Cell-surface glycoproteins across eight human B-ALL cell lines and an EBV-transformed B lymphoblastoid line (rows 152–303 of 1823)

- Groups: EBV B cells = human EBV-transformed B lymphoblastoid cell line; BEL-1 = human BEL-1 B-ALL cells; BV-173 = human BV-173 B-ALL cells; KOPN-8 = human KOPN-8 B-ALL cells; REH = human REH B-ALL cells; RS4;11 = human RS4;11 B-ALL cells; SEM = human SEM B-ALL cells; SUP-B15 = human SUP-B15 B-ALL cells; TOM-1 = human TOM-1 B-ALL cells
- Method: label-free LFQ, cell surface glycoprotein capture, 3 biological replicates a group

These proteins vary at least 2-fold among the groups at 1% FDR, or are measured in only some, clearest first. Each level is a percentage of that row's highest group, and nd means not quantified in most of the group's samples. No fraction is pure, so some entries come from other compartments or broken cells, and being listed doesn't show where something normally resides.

| Gene | Name | EBV B cells | BEL-1 | BV-173 | KOPN-8 | REH | RS4;11 | SEM | SUP-B15 | TOM-1 |
| --- | --- | --- | --- | --- | --- | --- | --- | --- | --- | --- |
| PPP2CA/PPP2CB | Serine/threonine-protein phosphatase 2A catalytic subunit alpha isoform | 46 | 100 | 6 | 29 | 4 | 44 | 2 | 4 | 4 |
| SLC25A24 | Mitochondrial adenyl nucleotide antiporter SLC25A24 | 9 | nd | 54 | 4 | 10 | 28 | 15 | 100 | 19 |
| HLA-DRA | HLA class II histocompatibility antigen, DR alpha chain | 100 | 4 | 11 | 10 | 87 | 5 | 7 | 42 | 62 |
| FAM171A2 | Protein FAM171A2 | 1 | 2 | 8 | 18 | 100 | 12 | 8 | 24 | 41 |
| HLA-DRB1 | HLA class II histocompatibility antigen, DRB1 beta chain | 87 | 5 | 7 | 14 | 100 | 3 | 5 | 23 | 21 |
| CYBA | Cytochrome b-245 light chain | 100 | 2 | 6 | 3 | 58 | nd | 4 | nd | 29 |
| SLC30A1 | Proton-coupled zinc antiporter SLC30A1 | 21 | 4 | 12 | 25 | 100 | 23 | 28 | 12 | 11 |
| RALGPS2 | Ras-specific guanine nucleotide-releasing factor RalGPS2 | nd | nd | 19 | nd | <1 | nd | 100 | 2 | 33 |
| GGT1/GGT3P/GGT2P | Glutathione hydrolase 1 proenzyme | 100 | nd | <1 | nd | <1 | nd | <1 | nd | <1 |
| CALR | Calreticulin | 9 | 17 | 100 | 2 | 4 | 33 | 17 | 30 | 36 |
| PTPRJ | Receptor-type tyrosine-protein phosphatase eta | 57 | 5 | 78 | 20 | 20 | 29 | 84 | 100 | 2 |
| CPT1A | Carnitine O-palmitoyltransferase 1, liver isoform | nd | 61 | 47 | 13 | 21 | 52 | 7 | 44 | 100 |
| ROR1 | Inactive tyrosine-protein kinase transmembrane receptor ROR1 | nd | <1 | nd | 6 | nd | 28 | 3 | 100 | nd |
| BLTP1 | Bridge-like lipid transfer protein family member 1 | 15 | 10 | 1 | 27 | 15 | 14 | 100 | 11 | 34 |
| B2M | Beta-2-microglobulin | 40 | 4 | 6 | 18 | 18 | 5 | 27 | 100 | 91 |
| PTPRCAP | Protein tyrosine phosphatase receptor type C-associated protein | 40 | 100 | 2 | 96 | 40 | nd | 14 | 4 | nd |
| MMP14 | Matrix metalloproteinase-14 | nd | 1 | 25 | nd | nd | 100 | 63 | 77 | 1 |
| MFAP3 | Microfibril-associated glycoprotein 3 | <1 | <1 | nd | 8 | 100 | 2 | 9 | 3 | 3 |
| ITGB1 | Integrin beta-1 | 7 | 10 | 26 | 9 | 28 | 25 | 61 | 54 | 100 |
| NRP2 | Neuropilin-2 | <1 | 2 | 2 | 3 | 3 | 45 | nd | 100 | nd |
| EPHB3 | Ephrin type-B receptor 3 | <1 | nd | nd | 2 | 13 | 9 | 100 | 4 | 2 |
| SLC3A2 | Amino acid transporter heavy chain SLC3A2 | 12 | 7 | 24 | 7 | 37 | 23 | 46 | 100 | 62 |
| SYPL1 | Synaptophysin-like protein 1 | 27 | 100 | 4 | 65 | 43 | 9 | 38 | 8 | 42 |
| RRBP1 | Ribosome-binding protein 1 | 100 | 5 | 21 | 3 | 10 | 63 | 18 | 71 | 21 |
| CD99 | CD99 antigen | 8 | 4 | 11 | 21 | 42 | 43 | 37 | 24 | 100 |
| CD300A | CMRF35-like molecule 8 | 89 | 4 | 2 | 24 | 8 | 3 | 28 | nd | 100 |
| SERPINH1 | Serpin H1 | 18 | 17 | 44 | 3 | 14 | 63 | 46 | 100 | 98 |
| BTN3A3 | Butyrophilin subfamily 3 member A3 | 13 | 4 | 11 | 6 | 63 | 12 | 100 | 72 | 78 |
| CD59 | CD59 glycoprotein | 100 | 1 | nd | 3 | 69 | 38 | nd | nd | 3 |
| CTNNA1 | Catenin alpha-1 | 11 | 1 | nd | nd | nd | 12 | 19 | 25 | 100 |
| FCGR2A | Low affinity immunoglobulin gamma Fc region receptor II-a | nd | 99 | 8 | 80 | 27 | nd | 90 | 100 | 17 |
| NOTCH2 | Neurogenic locus notch homolog protein 2 | 6 | 4 | nd | nd | 97 | 100 | 17 | nd | 9 |
| EBF1/EBF3 | Transcription factor COE1 | 4 | 86 | 28 | 38 | 34 | 100 | 35 | 35 | 12 |
| MYO6 | Unconventional myosin-VI | 4 | nd | nd | 100 | nd | nd | nd | nd | 2 |
| CD58 | Lymphocyte function-associated antigen 3 | 44 | 16 | 17 | 14 | 56 | 7 | 32 | 20 | 100 |
| PDLIM1 | PDZ and LIM domain protein 1 | 60 | 15 | 71 | 100 | 5 | 16 | 38 | 42 | 57 |
| CADM1 | Cell adhesion molecule 1 | nd | 2 | nd | nd | nd | nd | 100 | nd | nd |
| CNNM2 | Metal transporter CNNM2 | 23 | 4 | nd | 15 | 100 | 4 | 19 | 10 | 32 |
| SUSD3 | Sushi domain-containing protein 3 | 6 | 2 | 5 | nd | 12 | 9 | 31 | 100 | 3 |
| IRAG2 | Inositol 1,4,5-triphosphate receptor associated 2 | 3 | 9 | 33 | 5 | 4 | 72 | 32 | 16 | 100 |
| JUP | Junction plakoglobin | 18 | 6 | 9 | 4 | 100 | 37 | 31 | 14 | 17 |
| HLA-A | HLA class I histocompatibility antigen, A alpha chain | 100 | 6 | 5 | 41 | 55 | 13 | 21 | 39 | 34 |
| P2RY8 | S-geranylgeranyl-glutathione receptor P2RY8 | 4 | 5 | 6 | 22 | 44 | 8 | 40 | 68 | 100 |
| PLEC | Plectin | 100 | 4 | 3 | 3 | 7 | 7 | 4 | 3 | 4 |
| EFNB2 | Ephrin-B2 | nd | 17 | 12 | 19 | 100 | 23 | 21 | 3 | nd |
| TOP2B | DNA topoisomerase 2-beta | 7 | 34 | 37 | 27 | 67 | 100 | 30 | 48 | 33 |
| VLDLR | Very low-density lipoprotein receptor | 11 | 100 | nd | 4 | nd | 12 | 55 | 63 | 1 |
| NUCB2 | Nucleobindin-2 | 1 | 3 | 46 | 5 | 25 | 3 | 40 | 82 | 100 |
| SCARF1 | Scavenger receptor class F member 1 | 12 | 3 | 50 | 13 | 63 | 4 | 43 | 26 | 100 |
| DENND3 | DENN domain-containing protein 3 | 4 | 4 | 100 | 12 | 3 | nd | 13 | 18 | 39 |
| CCDC28A | Coiled-coil domain-containing protein 28A | 4 | 7 | 3 | 8 | nd | 7 | 100 | 11 | 12 |
| ACTN1 | Alpha-actinin-1 | nd | nd | 25 | 2 | 3 | 2 | 19 | 6 | 100 |
| LGALS3BP | Galectin-3-binding protein | nd | 21 | 28 | nd | 11 | 5 | 15 | 41 | 100 |
| STOM | Stomatin | 100 | 7 | 48 | 4 | 46 | 3 | 86 | 39 | nd |
| SLC4A2 | Anion exchange protein 2 | 22 | 30 | 28 | 4 | 81 | 12 | 72 | 14 | 100 |
| SLC31A1 | High affinity copper uptake protein 1 | 18 | 4 | 5 | 11 | 100 | 35 | 18 | 16 | 10 |
| FCER2 | Low affinity immunoglobulin epsilon Fc receptor | 100 | nd | <1 | nd | nd | nd | nd | nd | 4 |
| SLC25A13 | Electrogenic aspartate/glutamate antiporter SLC25A13, mitochondrial | 95 | 67 | nd | 7 | 32 | 100 | 76 | 68 | 34 |
| SLC39A10 | Zinc transporter ZIP10 | 6 | 6 | 43 | 14 | 100 | 13 | 27 | 29 | 29 |
| LRFN2 | Leucine-rich repeat and fibronectin type-III domain-containing protein 2 | nd | 5 | nd | 4 | 100 | 3 | nd | 3 | 4 |
| CD82 | CD82 antigen | 100 | 1 | nd | 2 | 22 | 2 | 4 | 5 | 8 |
| CYFIP1 | Cytoplasmic FMR1-interacting protein 1 | 12 | 100 | 16 | 3 | 35 | 17 | 27 | 21 | 31 |
| TAP1 | Antigen peptide transporter 1 | 100 | 10 | 35 | 42 | 19 | 21 | 5 | 77 | 78 |
| PRDX4 | Peroxiredoxin-4 | 9 | 2 | 35 | 2 | 8 | 11 | 12 | 91 | 100 |
| SLC2A5 | Solute carrier family 2, facilitated glucose transporter member 5 | 73 | 6 | 56 | 13 | 13 | 22 | 15 | 30 | 100 |
| SLIT2 | Slit homolog 2 protein | 1 | nd | nd | nd | 2 | nd | nd | 100 | nd |
| CPM | Carboxypeptidase M | nd | 5 | nd | 3 | 6 | 100 | nd | nd | 68 |
| ICAM1 | Intercellular adhesion molecule 1 | 100 | 10 | 50 | 22 | 22 | 7 | 53 | 5 | 42 |
| RAD50 | DNA repair protein RAD50 | 32 | 39 | 100 | 41 | 11 | 6 | 10 | 5 | 7 |
| ALCAM | CD166 antigen | 25 | 22 | 15 | 8 | 18 | 10 | 100 | 21 | 53 |
| FAM171A1 | Protein FAM171A1 | 48 | nd | 2 | nd | 39 | 28 | 3 | 27 | 100 |
| DISP1 | Protein dispatched homolog 1 | nd | nd | nd | nd | nd | nd | 2 | 100 | 26 |
| CD36 | Platelet glycoprotein 4 | 100 | nd | nd | nd | nd | nd | <1 | <1 | nd |
| MPZL1 | Myelin protein zero-like protein 1 | 11 | 32 | 10 | 36 | 68 | 14 | 100 | 84 | 25 |
| IL4I1 | L-amino-acid oxidase | 100 | nd | nd | nd | nd | 1 | nd | nd | nd |
| TAP2 | Antigen peptide transporter 2 | 100 | 20 | 43 | 34 | 23 | 16 | 9 | 58 | 56 |
| EHD4 | EH domain-containing protein 4 | 100 | 4 | nd | 27 | nd | 2 | 10 | nd | 16 |
| ECE1 | Endothelin-converting enzyme 1 | 100 | 5 | 19 | 29 | 44 | 15 | 36 | 5 | 59 |
| CD40 | Tumor necrosis factor receptor superfamily member 5 | 100 | nd | nd | nd | 11 | 2 | nd | nd | nd |
| PTGER4 | Prostaglandin E2 receptor EP4 subtype | 4 | 88 | 31 | nd | 6 | 11 | 100 | 56 | 64 |
| LGALS9 | Galectin-9 | 88 | 22 | 5 | 100 | 80 | 17 | 4 | 9 | 100 |
| TUBB8 | Tubulin beta-8 chain | 76 | 13 | 4 | 14 | 100 | 30 | 6 | nd | 4 |
| CEMIP2 | Cell surface hyaluronidase CEMIP2 | nd | 4 | 100 | 16 | 4 | 15 | 9 | 48 | 3 |
| ATP5MF | ATP synthase F(0) complex subunit f, mitochondrial | 77 | 5 | nd | nd | 7 | 100 | 6 | 5 | nd |
| PDCD6IP | Programmed cell death 6-interacting protein | 20 | 100 | 69 | 44 | 60 | 42 | 7 | 67 | 77 |
| CAMK2D | Calcium/calmodulin-dependent protein kinase type II subunit delta | 4 | 52 | 11 | 97 | 17 | 100 | 32 | 14 | 5 |
| RAB27A | Ras-related protein Rab-27A | 100 | 14 | 14 | 36 | 8 | 7 | 23 | 11 | 47 |
| SLC5A3 | Sodium/myo-inositol cotransporter | 41 | 2 | 5 | 41 | 100 | 27 | 19 | 11 | 14 |
| AGPAT5 | 1-acyl-sn-glycerol-3-phosphate acyltransferase epsilon | 100 | 27 | 23 | 7 | 12 | 38 | 23 | 13 | 32 |
| PCNA | Proliferating cell nuclear antigen | 100 | 43 | 18 | 46 | 55 | 78 | 11 | 10 | 8 |
| EMB | Embigin | 12 | 92 | 17 | 85 | 49 | 25 | 100 | 66 | 44 |
| IDH3A | Isocitrate dehydrogenase [NAD] subunit alpha, mitochondrial | 100 | 20 | 3 | 6 | 8 | 10 | 2 | nd | nd |
| CD84 | SLAM family member 5 | 32 | 100 | 6 | 74 | 15 | 6 | nd | 36 | 6 |
| S1PR4 | Sphingosine 1-phosphate receptor 4 | 20 | 6 | 19 | 47 | 100 | 19 | 21 | 21 | 30 |
| ZDHHC5 | Palmitoyltransferase ZDHHC5 | 31 | 2 | 14 | 9 | 45 | 6 | 93 | 52 | 100 |
| ITGAX | Integrin alpha-X | 100 | nd | nd | nd | <1 | nd | 1 | nd | nd |
| CELSR2 | Cadherin EGF LAG seven-pass G-type receptor 2 | 4 | 93 | 7 | 3 | 58 | 57 | 88 | 5 | 100 |
| RB1 | Retinoblastoma-associated protein | 5 | 65 | 51 | 100 | 19 | 26 | 15 | 29 | 47 |
| TRAF1 | TNF receptor-associated factor 1 | 100 | nd | <1 | nd | nd | nd | nd | nd | <1 |
| CD99L2 | CD99 antigen-like protein 2 | 10 | 23 | 18 | 27 | 24 | 4 | 48 | 36 | 100 |
| NCSTN | Nicastrin | 55 | 18 | 8 | 19 | 100 | 46 | 15 | 12 | 19 |
| HSD17B10 | 3-hydroxyacyl-CoA dehydrogenase type-2 | 100 | 21 | 16 | 8 | 41 | 97 | 14 | 16 | 24 |
| TUBB2B | Tubulin beta-2B chain | 100 | nd | nd | nd | nd | 2 | nd | nd | nd |
| RAC2 | Ras-related C3 botulinum toxin substrate 2 | 34 | 56 | 28 | 100 | 34 | 12 | 30 | 18 | 39 |
| SDK1 | Protein sidekick-1 | nd | nd | nd | nd | 100 | 2 | nd | nd | nd |
| GLG1 | Golgi apparatus protein 1 | 99 | 7 | 21 | 4 | 41 | 80 | 73 | 100 | 46 |
| DYNLL1 | Dynein light chain 1, cytoplasmic | 53 | 8 | 30 | 8 | 100 | 74 | 36 | 13 | 18 |
| NTRK1 | High affinity nerve growth factor receptor | nd | nd | nd | nd | 100 | 7 | nd | 3 | nd |
| ATP8A1 | Phospholipid-transporting ATPase IA | 23 | 70 | 18 | 29 | 100 | 4 | 83 | 51 | 69 |
| HLA-C | HLA class I histocompatibility antigen, C alpha chain | 14 | 6 | 14 | 15 | 45 | 7 | 22 | 100 | 89 |
| SLC7A5 | Large neutral amino acids transporter small subunit 1 | 9 | 12 | 26 | 15 | 63 | 27 | 58 | 100 | 67 |
| RASAL3 | RAS protein activator like-3 | 45 | 27 | 30 | 49 | 6 | 7 | 100 | 12 | 31 |
| PTPRS | Receptor-type tyrosine-protein phosphatase S | 100 | nd | nd | 1 | 8 | 14 | 5 | nd | nd |
| TUBA4A | Tubulin alpha-4A chain | 65 | 22 | 16 | 100 | 25 | 6 | 32 | 38 | 75 |
| CKAP4 | Cytoskeleton-associated protein 4 | nd | 1 | 71 | nd | 18 | 70 | 54 | 100 | 34 |
| TAOK3 | Serine/threonine-protein kinase TAO3 | 2 | 1 | 2 | 10 | 5 | 4 | 14 | 100 | 22 |
| SNAP23 | Synaptosomal-associated protein 23 | 8 | 10 | 53 | 16 | 49 | 7 | 49 | 96 | 100 |
| CNTN1 | Contactin-1 | 100 | 1 | nd | nd | nd | nd | nd | nd | nd |
| TRPM2 | Transient receptor potential cation channel subfamily M member 2 | nd | 5 | 6 | 16 | 3 | 4 | 4 | 27 | 100 |
| TMIGD2 | Transmembrane and immunoglobulin domain-containing protein 2 | nd | 3 | nd | 5 | nd | nd | nd | nd | 100 |
| CDH1 | Cadherin-1 | 100 | nd | nd | nd | nd | 2 | nd | nd | nd |
| LPXN | Leupaxin | 100 | 42 | nd | 70 | nd | nd | 3 | nd | nd |
| BTN3A1 | Butyrophilin subfamily 3 member A1 | 11 | 16 | 35 | 23 | 49 | 7 | 62 | 100 | 86 |
| APRT | Adenine phosphoribosyltransferase | 37 | 100 | 23 | 52 | 6 | 37 | 25 | 18 | 20 |
| SLC12A7 | Solute carrier family 12 member 7 | 6 | 35 | 32 | 28 | 100 | 8 | 23 | 32 | 83 |
| ICAM3 | Intercellular adhesion molecule 3 | 75 | 40 | 31 | 76 | 20 | 12 | 90 | nd | 100 |
| ANTXR1 | Anthrax toxin receptor 1 | nd | nd | nd | nd | nd | 5 | 1 | 11 | 100 |
| ADGRA3 | Adhesion G protein-coupled receptor A3 | 5 | 34 | 12 | nd | 100 | 31 | 40 | 67 | 84 |
| SLC7A11 | Cystine/glutamate transporter | 21 | 13 | 12 | 3 | 22 | 7 | 100 | 56 | 41 |
| LAMP1 | Lysosome-associated membrane glycoprotein 1 | 76 | 18 | 80 | 10 | 98 | 100 | 21 | 74 | 89 |
| H2BC21/H2BC3/H2BC17/… | Histone H2B type 2-E | 9 | nd | 19 | 3 | 26 | 100 | 56 | 14 | 8 |
| SLC44A2 | Choline transporter-like protein 2 | 9 | 47 | 6 | 50 | 100 | 27 | 29 | 25 | 22 |
| EVI2B | Protein EVI2B | 24 | 34 | 14 | 23 | 34 | 6 | 48 | 18 | 100 |
| ANXA6 | Annexin A6 | 100 | 26 | 40 | 8 | 29 | 16 | 4 | 13 | 77 |
| LCK | Tyrosine-protein kinase Lck | 25 | 100 | nd | 78 | nd | 5 | 25 | nd | nd |
| LRFN1 | Leucine-rich repeat and fibronectin type III domain-containing protein 1 | nd | 10 | 11 | 3 | 100 | 11 | 5 | 44 | 33 |
| RTN4RL2 | Reticulon-4 receptor-like 2 | nd | 3 | nd | nd | 100 | 3 | nd | nd | 19 |
| RELL1 | RELT-like protein 1 | 15 | 4 | nd | 59 | 65 | 10 | 100 | 20 | 62 |
| SLC43A3 | Equilibrative nucleobase transporter 1 | 19 | 9 | 24 | 13 | 37 | 19 | 100 | 41 | 33 |
| SLC26A2 | Sulfate transporter | 14 | 17 | 7 | 35 | 100 | 25 | 23 | 13 | 16 |
| SLC38A5 | Sodium-coupled neutral amino acid transporter 5 | 22 | 3 | 20 | 7 | 100 | 17 | 30 | 6 | 21 |
| ST6GAL1 | Beta-galactoside alpha-2,6-sialyltransferase 1 | 100 | 3 | nd | nd | 6 | nd | nd | 8 | nd |
| F2RL3 | Proteinase-activated receptor 4 | nd | 4 | 29 | 100 | nd | 12 | 7 | 20 | 31 |
| FMNL1 | Formin-like protein 1 | 18 | 6 | 13 | 31 | 100 | 11 | 6 | 9 | nd |
| UGGT1 | UDP-glucose:glycoprotein glucosyltransferase 1 | 27 | 8 | 58 | 3 | 8 | 16 | 16 | 100 | 51 |
| EVI2A | Protein EVI2A | 4 | nd | 18 | nd | 8 | nd | 100 | 9 | 18 |
| TGFBR2 | TGF-beta receptor type-2 | nd | 100 | 4 | 90 | 44 | 10 | 51 | 23 | 46 |
| SLC38A2 | Sodium-coupled neutral amino acid symporter 2 | 100 | 7 | 18 | 77 | 72 | 28 | 82 | 65 | 99 |
| RUNX1 | Runt-related transcription factor 1 | 10 | 71 | 37 | 15 | 44 | 100 | 79 | 46 | 38 |
| FSCN1 | Fascin | 100 | nd | nd | nd | 9 | 40 | 4 | 6 | 66 |
| ARHGAP4 | Rho GTPase-activating protein 4 | 5 | 100 | 31 | 44 | 5 | 8 | 94 | 5 | 7 |
| FDXR | NADPH:adrenodoxin oxidoreductase, mitochondrial | 100 | 36 | 9 | 47 | 4 | 10 | nd | 4 | 4 |